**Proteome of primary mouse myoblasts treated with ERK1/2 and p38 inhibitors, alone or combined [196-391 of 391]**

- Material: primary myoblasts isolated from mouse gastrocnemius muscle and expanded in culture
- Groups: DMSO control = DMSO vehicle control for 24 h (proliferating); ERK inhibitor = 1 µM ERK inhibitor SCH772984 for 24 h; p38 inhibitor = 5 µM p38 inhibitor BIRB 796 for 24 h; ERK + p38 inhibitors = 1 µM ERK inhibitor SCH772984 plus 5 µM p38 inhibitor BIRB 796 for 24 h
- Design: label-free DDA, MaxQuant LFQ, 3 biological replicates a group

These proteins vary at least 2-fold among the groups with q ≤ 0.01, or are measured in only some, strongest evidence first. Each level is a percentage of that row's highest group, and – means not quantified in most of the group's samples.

- Ncapg, Non-SMC condensin I complex, subunit G | DMSO control = 87, ERK inhibitor = 22, p38 inhibitor = 100, ERK + p38 inhibitors = 38
- Ahctf1, Protein ELYS | DMSO control = 100, ERK inhibitor = 52, p38 inhibitor = 97, ERK + p38 inhibitors = 22
- Sptbn1, Spectrin beta chain, non-erythrocytic 1 | DMSO control = 39, ERK inhibitor = 100, p38 inhibitor = 46, ERK + p38 inhibitors = 91
- Utp15, U3 small nucleolar RNA-associated protein 15 homolog | DMSO control = 97, ERK inhibitor = 37, p38 inhibitor = 100, ERK + p38 inhibitors = 27
- Acsl3, Fatty acid CoA ligase Acsl3 | DMSO control = 38, ERK inhibitor = 100, p38 inhibitor = 32, ERK + p38 inhibitors = 79
- Pdlim7, PDZ and LIM domain protein 7 | DMSO control = 28, ERK inhibitor = 68, p38 inhibitor = 34, ERK + p38 inhibitors = 100
- Atp2a2, Sarcoplasmic/endoplasmic reticulum calcium ATPase 2 | DMSO control = 49, ERK inhibitor = 100, p38 inhibitor = 38, ERK + p38 inhibitors = 53
- Aatf, Protein AATF | DMSO control = 89, ERK inhibitor = 52, p38 inhibitor = 100, ERK + p38 inhibitors = 25
- Smpdl3b, Acid sphingomyelinase-like phosphodiesterase 3b | DMSO control = 88, ERK inhibitor = 34, p38 inhibitor = 100, ERK + p38 inhibitors = 23
- Timp2, Metalloproteinase inhibitor 2 | DMSO control = 34, ERK inhibitor = 95, p38 inhibitor = 37, ERK + p38 inhibitors = 100
- Stim1, Stromal interaction molecule 1 | DMSO control = 31, ERK inhibitor = 100, p38 inhibitor = 23, ERK + p38 inhibitors = 87
- Cebpz, CCAAT/enhancer-binding protein zeta | DMSO control = 100, ERK inhibitor = 48, p38 inhibitor = 62, ERK + p38 inhibitors = 29
- App, Amyloid-beta precursor protein | DMSO control = 33, ERK inhibitor = 88, p38 inhibitor = 40, ERK + p38 inhibitors = 100
- Med20, Mediator of RNA polymerase II transcription subunit 20 | DMSO control = 97, ERK inhibitor = 45, p38 inhibitor = 100, ERK + p38 inhibitors = 25
- Dbn1, Drebrin | DMSO control = 42, ERK inhibitor = 86, p38 inhibitor = 44, ERK + p38 inhibitors = 100
- Itga5, Integrin alpha-5 | DMSO control = 32, ERK inhibitor = 63, p38 inhibitor = 40, ERK + p38 inhibitors = 100
- Pbxip1, Pre-B-cell leukemia transcription factor-interacting protein 1 | DMSO control = 32, ERK inhibitor = 100, p38 inhibitor = 28, ERK + p38 inhibitors = 66
- Wdr74, WD repeat-containing protein 74 | DMSO control = 91, ERK inhibitor = 33, p38 inhibitor = 100, ERK + p38 inhibitors = 26
- Bpnt2, Golgi-resident adenosine 3',5'-bisphosphate 3'-phosphatase | DMSO control = 82, ERK inhibitor = 100, p38 inhibitor = 29, ERK + p38 inhibitors = 68
- Wdr43, WD repeat-containing protein 43 | DMSO control = 100, ERK inhibitor = 39, p38 inhibitor = 96, ERK + p38 inhibitors = 28
- Itgb4, Integrin beta-4 | DMSO control = 100, ERK inhibitor = 51, p38 inhibitor = 83, ERK + p38 inhibitors = 35
- Myo1b, Unconventional myosin-Ib | DMSO control = 95, ERK inhibitor = 44, p38 inhibitor = 100, ERK + p38 inhibitors = 32
- Gtf3c2, General transcription factor 3C polypeptide 2 | DMSO control = 100, ERK inhibitor = 43, p38 inhibitor = 69, ERK + p38 inhibitors = 25
- Smpdl3a, Cyclic GMP-AMP phosphodiesterase SMPDL3A | DMSO control = 26, ERK inhibitor = 93, p38 inhibitor = –, ERK + p38 inhibitors = 100
- Tom1, Target of Myb1 membrane trafficking protein | DMSO control = 37, ERK inhibitor = 86, p38 inhibitor = 35, ERK + p38 inhibitors = 100
- Jph2, Junctophilin-2 | DMSO control = 34, ERK inhibitor = 100, p38 inhibitor = 28, ERK + p38 inhibitors = 60
- Heatr1, HEAT repeat-containing protein 1 | DMSO control = 93, ERK inhibitor = 42, p38 inhibitor = 100, ERK + p38 inhibitors = 30
- Lrrn1, Leucine-rich repeat neuronal protein 1 | DMSO control = 43, ERK inhibitor = 92, p38 inhibitor = 29, ERK + p38 inhibitors = 100
- Selenom, Selenoprotein M | DMSO control = –, ERK inhibitor = 81, p38 inhibitor = 27, ERK + p38 inhibitors = 100
- Nes, Nestin | DMSO control = 35, ERK inhibitor = 100, p38 inhibitor = 39, ERK + p38 inhibitors = 66
- Baz1b, Tyrosine-protein kinase BAZ1B | DMSO control = 91, ERK inhibitor = 38, p38 inhibitor = 100, ERK + p38 inhibitors = 30
- Hk2, Hexokinase-2 | DMSO control = 100, ERK inhibitor = 40, p38 inhibitor = 86, ERK + p38 inhibitors = 29
- Ece1, Endothelin-converting enzyme 1 | DMSO control = 42, ERK inhibitor = 100, p38 inhibitor = 29, ERK + p38 inhibitors = 31
- Phf14, PHD finger protein 14 | DMSO control = 100, ERK inhibitor = 51, p38 inhibitor = 100, ERK + p38 inhibitors = 29
- Plscr1, Phospholipid scramblase 1 | DMSO control = 100, ERK inhibitor = 27, p38 inhibitor = 76, ERK + p38 inhibitors = –
- Mre11, Double-strand break repair protein MRE11 | DMSO control = 100, ERK inhibitor = 31, p38 inhibitor = 100, ERK + p38 inhibitors = 36
- Lgmn, Legumain | DMSO control = 39, ERK inhibitor = 100, p38 inhibitor = 35, ERK + p38 inhibitors = 56
- Epb41l3, Band 4.1-like protein 3 | DMSO control = 37, ERK inhibitor = 78, p38 inhibitor = 47, ERK + p38 inhibitors = 100
- Snx18, Sorting nexin-18 | DMSO control = 33, ERK inhibitor = 31, p38 inhibitor = 29, ERK + p38 inhibitors = 100
- Fndc3a, Fibronectin type-III domain-containing protein 3A | DMSO control = 100, ERK inhibitor = 40, p38 inhibitor = 81, ERK + p38 inhibitors = 29
- Fyttd1, UAP56-interacting factor | DMSO control = 43, ERK inhibitor = 100, p38 inhibitor = 38, ERK + p38 inhibitors = 64
- Musk, Muscle, skeletal receptor tyrosine-protein kinase | DMSO control = 27, ERK inhibitor = 100, p38 inhibitor = –, ERK + p38 inhibitors = 62
- Utrn, Utrophin | DMSO control = 38, ERK inhibitor = 100, p38 inhibitor = 39, ERK + p38 inhibitors = 94
- Sync, Syncoilin | DMSO control = 33, ERK inhibitor = 88, p38 inhibitor = 34, ERK + p38 inhibitors = 100
- Map1b, Microtubule-associated protein 1B | DMSO control = 31, ERK inhibitor = 60, p38 inhibitor = 33, ERK + p38 inhibitors = 100
- Dcaf13, DDB1- and CUL4-associated factor 13 | DMSO control = 93, ERK inhibitor = 34, p38 inhibitor = 100, ERK + p38 inhibitors = 28
- Atp6v0a1, V-type proton ATPase 116 kDa subunit a 1 | DMSO control = 37, ERK inhibitor = 86, p38 inhibitor = 32, ERK + p38 inhibitors = 100
- Itm2a, Integral membrane protein 2A | DMSO control = 35, ERK inhibitor = 100, p38 inhibitor = 33, ERK + p38 inhibitors = 61
- Rtn4, Reticulon-4 | DMSO control = 42, ERK inhibitor = 100, p38 inhibitor = 46, ERK + p38 inhibitors = 70
- Pvr, Poliovirus receptor | DMSO control = 28, ERK inhibitor = 100, p38 inhibitor = 33, ERK + p38 inhibitors = 80
- Map7d1, MAP7 domain-containing protein 1 | DMSO control = 31, ERK inhibitor = 80, p38 inhibitor = 31, ERK + p38 inhibitors = 100
- Svil, Supervillin | DMSO control = 47, ERK inhibitor = 100, p38 inhibitor = 42, ERK + p38 inhibitors = 73
- Thoc1, THO complex subunit 1 | DMSO control = 100, ERK inhibitor = 65, p38 inhibitor = 86, ERK + p38 inhibitors = 36
- Ppp1cc, Serine/threonine-protein phosphatase PP1-gamma catalytic subunit | DMSO control = 63, ERK inhibitor = 28, p38 inhibitor = 100, ERK + p38 inhibitors = 34
- Ddx47, Probable ATP-dependent RNA helicase DDX47 | DMSO control = 100, ERK inhibitor = 46, p38 inhibitor = 82, ERK + p38 inhibitors = 30
- Ddah2, Putative hydrolase DDAH2 | DMSO control = 36, ERK inhibitor = 82, p38 inhibitor = 41, ERK + p38 inhibitors = 100
- Dhcr24, Delta(24)-sterol reductase | DMSO control = 38, ERK inhibitor = 100, p38 inhibitor = 32, ERK + p38 inhibitors = 77
- Ccdc141, Coiled-coil domain-containing protein 141 | DMSO control = –, ERK inhibitor = 41, p38 inhibitor = –, ERK + p38 inhibitors = 100
- Tpm1, Tropomyosin alpha-1 chain | DMSO control = 30, ERK inhibitor = 100, p38 inhibitor = 29, ERK + p38 inhibitors = 87
- Itgb1, Integrin beta-1 | DMSO control = 40, ERK inhibitor = 100, p38 inhibitor = 52, ERK + p38 inhibitors = 92
- Acox1, Peroxisomal acyl-coenzyme A oxidase 1 | DMSO control = 38, ERK inhibitor = 58, p38 inhibitor = 46, ERK + p38 inhibitors = 100
- Psat1, Phosphoserine aminotransferase | DMSO control = 100, ERK inhibitor = 33, p38 inhibitor = 100, ERK + p38 inhibitors = 62
- Gaa, Lysosomal alpha-glucosidase | DMSO control = 46, ERK inhibitor = 100, p38 inhibitor = 39, ERK + p38 inhibitors = 71
- Polr1d, DNA-directed RNA polymerases I and III subunit RPAC2 | DMSO control = 93, ERK inhibitor = 42, p38 inhibitor = 100, ERK + p38 inhibitors = 33
- Ehmt2, Histone-lysine N-methyltransferase EHMT2 | DMSO control = 100, ERK inhibitor = 38, p38 inhibitor = 71, ERK + p38 inhibitors = 29
- Nsdhl, Sterol-4-alpha-carboxylate 3-dehydrogenase, decarboxylating | DMSO control = 32, ERK inhibitor = 100, p38 inhibitor = 35, ERK + p38 inhibitors = 71
- Esyt1, Extended synaptotagmin-1 | DMSO control = 42, ERK inhibitor = 100, p38 inhibitor = 50, ERK + p38 inhibitors = 94
- Msh2, DNA mismatch repair protein Msh2 | DMSO control = 49, ERK inhibitor = 29, p38 inhibitor = 100, ERK + p38 inhibitors = 32
- Fzd2/Fzd7, Frizzled-2 | DMSO control = 39, ERK inhibitor = 100, p38 inhibitor = 30, ERK + p38 inhibitors = 43
- Ddx18, ATP-dependent RNA helicase DDX18 | DMSO control = 100, ERK inhibitor = 41, p38 inhibitor = 97, ERK + p38 inhibitors = 31
- Ptgfrn, Prostaglandin F2 receptor negative regulator | DMSO control = 37, ERK inhibitor = 59, p38 inhibitor = 37, ERK + p38 inhibitors = 100
- Wdr36, WD repeat domain 36 | DMSO control = 100, ERK inhibitor = 43, p38 inhibitor = 85, ERK + p38 inhibitors = 34
- Lrpap1, Alpha-2-macroglobulin receptor-associated protein | DMSO control = 44, ERK inhibitor = 100, p38 inhibitor = 44, ERK + p38 inhibitors = 76
- Nolc1, Nucleolar and coiled-body phosphoprotein 1 | DMSO control = 88, ERK inhibitor = 44, p38 inhibitor = 100, ERK + p38 inhibitors = 35
- Itgb6, Integrin beta-6 | DMSO control = 38, ERK inhibitor = 100, p38 inhibitor = 52, ERK + p38 inhibitors = 93
- Acsl1, Long-chain-fatty-acid--CoA ligase 1 | DMSO control = 42, ERK inhibitor = 100, p38 inhibitor = 37, ERK + p38 inhibitors = 49
- Marcksl1, MARCKS-related protein | DMSO control = 74, ERK inhibitor = 35, p38 inhibitor = 100, ERK + p38 inhibitors = 46
- Ndc1, Nucleoporin NDC1 | DMSO control = 95, ERK inhibitor = 50, p38 inhibitor = 100, ERK + p38 inhibitors = 35
- Rtn2, Reticulon-2 | DMSO control = 43, ERK inhibitor = 100, p38 inhibitor = 35, ERK + p38 inhibitors = 71
- Cyb5r1, NADH-cytochrome b5 reductase 1 | DMSO control = 45, ERK inhibitor = 100, p38 inhibitor = 43, ERK + p38 inhibitors = 74
- Adnp, Activity-dependent neuroprotector homeobox protein | DMSO control = 100, ERK inhibitor = 43, p38 inhibitor = 95, ERK + p38 inhibitors = 31
- Hspg2, Basement membrane-specific heparan sulfate proteoglycan core protein | DMSO control = 44, ERK inhibitor = 100, p38 inhibitor = 49, ERK + p38 inhibitors = 93
- Nop2, 28S rRNA (cytosine-C(5))-methyltransferase | DMSO control = 93, ERK inhibitor = 51, p38 inhibitor = 100, ERK + p38 inhibitors = 34
- Mphosph10, U3 small nucleolar ribonucleoprotein protein MPP10 | DMSO control = 82, ERK inhibitor = 42, p38 inhibitor = 100, ERK + p38 inhibitors = 31
- Ddx21, Nucleolar RNA helicase 2 | DMSO control = 97, ERK inhibitor = 46, p38 inhibitor = 100, ERK + p38 inhibitors = 31
- Plec, Plectin | DMSO control = 44, ERK inhibitor = 100, p38 inhibitor = 41, ERK + p38 inhibitors = 74
- Wdr46, WD repeat-containing protein 46 | DMSO control = 91, ERK inhibitor = 42, p38 inhibitor = 100, ERK + p38 inhibitors = 33
- Ints1, Integrator complex subunit 1 | DMSO control = 100, ERK inhibitor = 61, p38 inhibitor = 92, ERK + p38 inhibitors = 34
- Ddx24, ATP-dependent RNA helicase DDX24 | DMSO control = 87, ERK inhibitor = 48, p38 inhibitor = 100, ERK + p38 inhibitors = 34
- Rrp7a, Ribosomal RNA-processing protein 7 homolog A | DMSO control = 100, ERK inhibitor = 58, p38 inhibitor = 96, ERK + p38 inhibitors = 31
- Idi1, Isopentenyl-diphosphate Delta-isomerase 1 | DMSO control = 43, ERK inhibitor = 69, p38 inhibitor = 39, ERK + p38 inhibitors = 100
- Soat1, Sterol O-acyltransferase 1 | DMSO control = 100, ERK inhibitor = 47, p38 inhibitor = 95, ERK + p38 inhibitors = 37
- Mad2l1, Mitotic spindle assembly checkpoint protein MAD2A | DMSO control = 100, ERK inhibitor = 34, p38 inhibitor = 87, ERK + p38 inhibitors = 46
- Tmem65, Transmembrane protein 65 | DMSO control = 39, ERK inhibitor = 99, p38 inhibitor = 43, ERK + p38 inhibitors = 100
- Dnajb4, DnaJ homolog subfamily B member 4 | DMSO control = 33, ERK inhibitor = 71, p38 inhibitor = 33, ERK + p38 inhibitors = 100
- Anxa7, Annexin A7 | DMSO control = 46, ERK inhibitor = 100, p38 inhibitor = 49, ERK + p38 inhibitors = 76
- Gys1, Glycogen [starch] synthase, muscle | DMSO control = 37, ERK inhibitor = 100, p38 inhibitor = 36, ERK + p38 inhibitors = 90
- Glg1, Golgi apparatus protein 1 | DMSO control = 52, ERK inhibitor = 100, p38 inhibitor = 49, ERK + p38 inhibitors = 75
- Celf2, CUGBP Elav-like family member 2 | DMSO control = 56, ERK inhibitor = 100, p38 inhibitor = 36, ERK + p38 inhibitors = 69
- Itga6, Integrin alpha-6 | DMSO control = 73, ERK inhibitor = 53, p38 inhibitor = 100, ERK + p38 inhibitors = 45
- Pwp2, Periodic tryptophan protein 2 homolog | DMSO control = 100, ERK inhibitor = 46, p38 inhibitor = 85, ERK + p38 inhibitors = 36
- Gnl3, Guanine nucleotide-binding protein-like 3 | DMSO control = 84, ERK inhibitor = 46, p38 inhibitor = 100, ERK + p38 inhibitors = 34
- Dut, Deoxyuridine 5'-triphosphate nucleotidohydrolase | DMSO control = 85, ERK inhibitor = 37, p38 inhibitor = 100, ERK + p38 inhibitors = 46
- Mybbp1a, Myb-binding protein 1A | DMSO control = 100, ERK inhibitor = 51, p38 inhibitor = 100, ERK + p38 inhibitors = 36
- Prrc2b, Protein PRRC2B | DMSO control = 41, ERK inhibitor = 100, p38 inhibitor = 36, ERK + p38 inhibitors = 60
- Mical2, [F-actin]-monooxygenase MICAL2 | DMSO control = 35, ERK inhibitor = 66, p38 inhibitor = 62, ERK + p38 inhibitors = 100
- Abcb6, ATP-binding cassette sub-family B member 6 | DMSO control = 49, ERK inhibitor = 100, p38 inhibitor = 34, ERK + p38 inhibitors = 68
- Thoc3, THO complex subunit 3 | DMSO control = 100, ERK inhibitor = 74, p38 inhibitor = 69, ERK + p38 inhibitors = 35
- Actn1, Alpha-actinin-1 | DMSO control = 38, ERK inhibitor = 74, p38 inhibitor = 41, ERK + p38 inhibitors = 100
- Plxna1, Plexin-A1 | DMSO control = 100, ERK inhibitor = 48, p38 inhibitor = 93, ERK + p38 inhibitors = 45
- Ociad2, OCIA domain-containing protein 2 | DMSO control = 89, ERK inhibitor = 40, p38 inhibitor = 100, ERK + p38 inhibitors = 50
- Nol7, U3 small nucleolar RNA-associated protein NOL7 | DMSO control = 95, ERK inhibitor = 64, p38 inhibitor = 100, ERK + p38 inhibitors = 37
- Hmga2, High mobility group protein HMGI-C | DMSO control = 84, ERK inhibitor = 47, p38 inhibitor = 100, ERK + p38 inhibitors = 39
- Crat, Carnitine O-acetyltransferase | DMSO control = 58, ERK inhibitor = 100, p38 inhibitor = 40, ERK + p38 inhibitors = 72
- Anxa11, Annexin A11 | DMSO control = 52, ERK inhibitor = 100, p38 inhibitor = 40, ERK + p38 inhibitors = 51
- Pbrm1, Protein polybromo-1 | DMSO control = 100, ERK inhibitor = 51, p38 inhibitor = 98, ERK + p38 inhibitors = 37
- Slc15a4, Solute carrier family 15 member 4 | DMSO control = 38, ERK inhibitor = 86, p38 inhibitor = 45, ERK + p38 inhibitors = 100
- Armcx3, Armadillo repeat-containing X-linked protein 3 | DMSO control = 58, ERK inhibitor = 100, p38 inhibitor = 42, ERK + p38 inhibitors = 95
- Rsl1d1, Ribosomal L1 domain-containing protein 1 | DMSO control = 85, ERK inhibitor = 58, p38 inhibitor = 100, ERK + p38 inhibitors = 36
- Ppil3, Peptidyl-prolyl cis-trans isomerase-like 3 | DMSO control = 100, ERK inhibitor = 38, p38 inhibitor = 94, ERK + p38 inhibitors = 45
- Wdr3, WD repeat-containing protein 3 | DMSO control = 98, ERK inhibitor = 46, p38 inhibitor = 100, ERK + p38 inhibitors = 41
- Ddx54, ATP-dependent RNA helicase DDX54 | DMSO control = 93, ERK inhibitor = 63, p38 inhibitor = 100, ERK + p38 inhibitors = 37
- Cd82, CD82 antigen | DMSO control = 47, ERK inhibitor = 100, p38 inhibitor = 41, ERK + p38 inhibitors = 67
- Mcu, Calcium uniporter protein, mitochondrial | DMSO control = 38, ERK inhibitor = 100, p38 inhibitor = 39, ERK + p38 inhibitors = 47
- Atrx, Transcriptional regulator ATRX | DMSO control = 100, ERK inhibitor = 53, p38 inhibitor = 83, ERK + p38 inhibitors = 41
- Sumo2, Small ubiquitin-related modifier 2 | DMSO control = 73, ERK inhibitor = 41, p38 inhibitor = 100, ERK + p38 inhibitors = 52
- Smarcc1, SWI/SNF complex subunit SMARCC1 | DMSO control = 100, ERK inhibitor = 55, p38 inhibitor = 91, ERK + p38 inhibitors = 42
- Pdcd11, Protein RRP5 homolog | DMSO control = 100, ERK inhibitor = 49, p38 inhibitor = 96, ERK + p38 inhibitors = 38
- Cse1l, Exportin-2 | DMSO control = 100, ERK inhibitor = 48, p38 inhibitor = 97, ERK + p38 inhibitors = 64
- Plod2, Procollagen-lysine,2-oxoglutarate 5-dioxygenase 2 | DMSO control = 48, ERK inhibitor = 71, p38 inhibitor = 48, ERK + p38 inhibitors = 100
- Galnt2, Polypeptide N-acetylgalactosaminyltransferase 2 | DMSO control = 50, ERK inhibitor = 68, p38 inhibitor = 44, ERK + p38 inhibitors = 100
- Chchd2, Coiled-coil-helix-coiled-coil-helix domain-containing protein 2 | DMSO control = 45, ERK inhibitor = 100, p38 inhibitor = 41, ERK + p38 inhibitors = 65
- Ebp, 3-beta-hydroxysteroid-Delta(8),Delta(7)-isomerase | DMSO control = 42, ERK inhibitor = 100, p38 inhibitor = 47, ERK + p38 inhibitors = 92
- Use1, Vesicle transport protein USE1 | DMSO control = 44, ERK inhibitor = 100, p38 inhibitor = 42, ERK + p38 inhibitors = 74
- Atp11a, Phospholipid-transporting ATPase IH | DMSO control = –, ERK inhibitor = 44, p38 inhibitor = 40, ERK + p38 inhibitors = 100
- Tgfb3, Transforming growth factor beta-3 proprotein | DMSO control = –, ERK inhibitor = 100, p38 inhibitor = –, ERK + p38 inhibitors = 49
- Prkar2a, cAMP-dependent protein kinase type II-alpha regulatory subunit | DMSO control = 43, ERK inhibitor = 100, p38 inhibitor = 47, ERK + p38 inhibitors = 83
- Gnb4, Guanine nucleotide-binding protein subunit beta-4 | DMSO control = 82, ERK inhibitor = 40, p38 inhibitor = 100, ERK + p38 inhibitors = 66
- Dkc1, H/ACA ribonucleoprotein complex subunit DKC1 | DMSO control = 95, ERK inhibitor = 64, p38 inhibitor = 100, ERK + p38 inhibitors = 45
- Strn3, Striatin-3 | DMSO control = 50, ERK inhibitor = 83, p38 inhibitor = 39, ERK + p38 inhibitors = 100
- Ctsl, Procathepsin L | DMSO control = 100, ERK inhibitor = 50, p38 inhibitor = 96, ERK + p38 inhibitors = 49
- Scarb2, Lysosome membrane protein 2 | DMSO control = 40, ERK inhibitor = 68, p38 inhibitor = 41, ERK + p38 inhibitors = 100
- Polr1c, DNA-directed RNA polymerases I and III subunit RPAC1 | DMSO control = 97, ERK inhibitor = 51, p38 inhibitor = 100, ERK + p38 inhibitors = 46
- H1-5, Histone H1.5 | DMSO control = 95, ERK inhibitor = 48, p38 inhibitor = 100, ERK + p38 inhibitors = 40
- Ruvbl1, RuvB-like 1 | DMSO control = 93, ERK inhibitor = 49, p38 inhibitor = 100, ERK + p38 inhibitors = 54
- Cthrc1, Collagen triple helix repeat-containing protein 1 | DMSO control = 43, ERK inhibitor = 80, p38 inhibitor = 63, ERK + p38 inhibitors = 100
- Tex264, Testis-expressed protein 264 homolog | DMSO control = 48, ERK inhibitor = 89, p38 inhibitor = 57, ERK + p38 inhibitors = 100
- H2aj/Hist1h2ap/Hist1h2ao/…, Histone H2A.J | DMSO control = 91, ERK inhibitor = 51, p38 inhibitor = 100, ERK + p38 inhibitors = 43
- Ctsd, Cathepsin D | DMSO control = 48, ERK inhibitor = 100, p38 inhibitor = 44, ERK + p38 inhibitors = 88
- Syne3, Nesprin-3 | DMSO control = 100, ERK inhibitor = 74, p38 inhibitor = 75, ERK + p38 inhibitors = 40
- Chrna1, Acetylcholine receptor subunit alpha | DMSO control = 54, ERK inhibitor = 100, p38 inhibitor = 46, ERK + p38 inhibitors = 45
- Fbl, rRNA 2'-O-methyltransferase fibrillarin | DMSO control = 100, ERK inhibitor = 53, p38 inhibitor = 82, ERK + p38 inhibitors = 44
- Polr2e, DNA-directed RNA polymerases I, II, and III subunit RPABC1 | DMSO control = 100, ERK inhibitor = 57, p38 inhibitor = 100, ERK + p38 inhibitors = 46
- Sccpdh, Saccharopine dehydrogenase-like oxidoreductase | DMSO control = 41, ERK inhibitor = 100, p38 inhibitor = 50, ERK + p38 inhibitors = 49
- Ears2, Nondiscriminating glutamyl-tRNA synthetase EARS2, mitochondrial | DMSO control = 100, ERK inhibitor = 77, p38 inhibitor = 68, ERK + p38 inhibitors = 41
- Nop56, Nucleolar protein 56 | DMSO control = 100, ERK inhibitor = 54, p38 inhibitor = 97, ERK + p38 inhibitors = 41
- Sypl1, Synaptophysin-like protein 1 | DMSO control = 45, ERK inhibitor = 100, p38 inhibitor = 45, ERK + p38 inhibitors = 71
- Nup50, Nuclear pore complex protein Nup50 | DMSO control = 97, ERK inhibitor = 60, p38 inhibitor = 100, ERK + p38 inhibitors = 43
- Top1, DNA topoisomerase 1 | DMSO control = 100, ERK inhibitor = 83, p38 inhibitor = 87, ERK + p38 inhibitors = 42
- Jup, Junction plakoglobin | DMSO control = 43, ERK inhibitor = 100, p38 inhibitor = 47, ERK + p38 inhibitors = 70
- Micu1, Calcium uptake protein 1, mitochondrial | DMSO control = 51, ERK inhibitor = 100, p38 inhibitor = 47, ERK + p38 inhibitors = 57
- Suclg2, Succinate--CoA ligase [GDP-forming] subunit beta, mitochondrial | DMSO control = 100, ERK inhibitor = 59, p38 inhibitor = 77, ERK + p38 inhibitors = 47
- Phgdh, D-3-phosphoglycerate dehydrogenase | DMSO control = 94, ERK inhibitor = 44, p38 inhibitor = 100, ERK + p38 inhibitors = 94
- Snta1, Alpha-1-syntrophin | DMSO control = –, ERK inhibitor = 100, p38 inhibitor = –, ERK + p38 inhibitors = 43
- Ybx3, Y-box-binding protein 3 | DMSO control = 49, ERK inhibitor = 100, p38 inhibitor = 52, ERK + p38 inhibitors = 65
- Irf2bpl, Probable E3 ubiquitin-protein ligase IRF2BPL | DMSO control = 100, ERK inhibitor = 74, p38 inhibitor = 87, ERK + p38 inhibitors = 44
- Npm1, Nucleophosmin | DMSO control = 100, ERK inhibitor = 62, p38 inhibitor = 88, ERK + p38 inhibitors = 43
- Dnajc5, DnaJ homolog subfamily C member 5 | DMSO control = 52, ERK inhibitor = 100, p38 inhibitor = 45, ERK + p38 inhibitors = 64
- Slc37a2, Glucose-6-phosphate exchanger SLC37A2 | DMSO control = 46, ERK inhibitor = 100, p38 inhibitor = 47, ERK + p38 inhibitors = 77
- Lamp2, Lysosome-associated membrane glycoprotein 2 | DMSO control = 62, ERK inhibitor = 98, p38 inhibitor = 50, ERK + p38 inhibitors = 100
- Luc7l, Putative RNA-binding protein Luc7-like 1 | DMSO control = 94, ERK inhibitor = 46, p38 inhibitor = 100, ERK + p38 inhibitors = 50
- Ppp1r12a, Protein phosphatase 1 regulatory subunit 12A | DMSO control = 44, ERK inhibitor = 100, p38 inhibitor = 49, ERK + p38 inhibitors = 79
- Dmpk, Myotonin-protein kinase | DMSO control = 46, ERK inhibitor = 100, p38 inhibitor = 48, ERK + p38 inhibitors = 85
- Hnrnpa0, Heterogeneous nuclear ribonucleoprotein A0 | DMSO control = 100, ERK inhibitor = 56, p38 inhibitor = 79, ERK + p38 inhibitors = 45
- Nop16, Nucleolar protein 16 | DMSO control = 94, ERK inhibitor = 68, p38 inhibitor = 100, ERK + p38 inhibitors = 48
- Smarce1, SWI/SNF-related matrix-associated actin-dependent regulator of chromatin subfamily E member 1 | DMSO control = 100, ERK inhibitor = 62, p38 inhibitor = 98, ERK + p38 inhibitors = 45
- Pum3, Pumilio homolog 3 | DMSO control = 100, ERK inhibitor = 58, p38 inhibitor = 98, ERK + p38 inhibitors = 44
- Lsm2, U6 snRNA-associated Sm-like protein LSm2 | DMSO control = 89, ERK inhibitor = 54, p38 inhibitor = 100, ERK + p38 inhibitors = 49
- Reep5, Receptor expression-enhancing protein 5 | DMSO control = 48, ERK inhibitor = 100, p38 inhibitor = 58, ERK + p38 inhibitors = 86
- Rbbp4, Histone-binding protein RBBP4 | DMSO control = 100, ERK inhibitor = 57, p38 inhibitor = 93, ERK + p38 inhibitors = 49
- Nhp2, H/ACA ribonucleoprotein complex subunit 2 | DMSO control = 96, ERK inhibitor = 60, p38 inhibitor = 100, ERK + p38 inhibitors = 47
- Prp4k, Serine/threonine-protein kinase PRP4 homolog | DMSO control = 100, ERK inhibitor = 65, p38 inhibitor = 86, ERK + p38 inhibitors = 46
- Tmem43, Transmembrane protein 43 | DMSO control = 47, ERK inhibitor = 80, p38 inhibitor = 59, ERK + p38 inhibitors = 100
- Rcc2, Protein RCC2 | DMSO control = 100, ERK inhibitor = 46, p38 inhibitor = 98, ERK + p38 inhibitors = 92
- Pcbp4, Poly(rC)-binding protein 4 | DMSO control = 71, ERK inhibitor = 45, p38 inhibitor = 73, ERK + p38 inhibitors = 100
- Surf1, Surfeit locus protein 1 | DMSO control = 64, ERK inhibitor = 100, p38 inhibitor = 45, ERK + p38 inhibitors = 92
- Tex10, Testis-expressed protein 10 | DMSO control = 100, ERK inhibitor = 61, p38 inhibitor = 97, ERK + p38 inhibitors = 46
- Tmx4, Thioredoxin-related transmembrane protein 4 | DMSO control = 46, ERK inhibitor = 100, p38 inhibitor = 49, ERK + p38 inhibitors = 63
- Nop58, Nucleolar protein 58 | DMSO control = 100, ERK inhibitor = 61, p38 inhibitor = 88, ERK + p38 inhibitors = 46
- Chrnd, Acetylcholine receptor subunit delta | DMSO control = 47, ERK inhibitor = 100, p38 inhibitor = 47, ERK + p38 inhibitors = –
- Arid1a, AT-rich interactive domain-containing protein 1A | DMSO control = 99, ERK inhibitor = 57, p38 inhibitor = 100, ERK + p38 inhibitors = 46
- Dnajc8, DnaJ homolog subfamily C member 8 | DMSO control = 89, ERK inhibitor = 47, p38 inhibitor = 100, ERK + p38 inhibitors = 59
- Cd81, CD81 antigen | DMSO control = 47, ERK inhibitor = 100, p38 inhibitor = 58, ERK + p38 inhibitors = 93
- Tecr, Very-long-chain enoyl-CoA reductase | DMSO control = 58, ERK inhibitor = 100, p38 inhibitor = 50, ERK + p38 inhibitors = 94
- Thoc2, THO complex subunit 2 | DMSO control = 100, ERK inhibitor = 76, p38 inhibitor = 90, ERK + p38 inhibitors = 47
- Ghitm, Growth hormone-inducible transmembrane protein | DMSO control = 52, ERK inhibitor = 100, p38 inhibitor = 50, ERK + p38 inhibitors = 70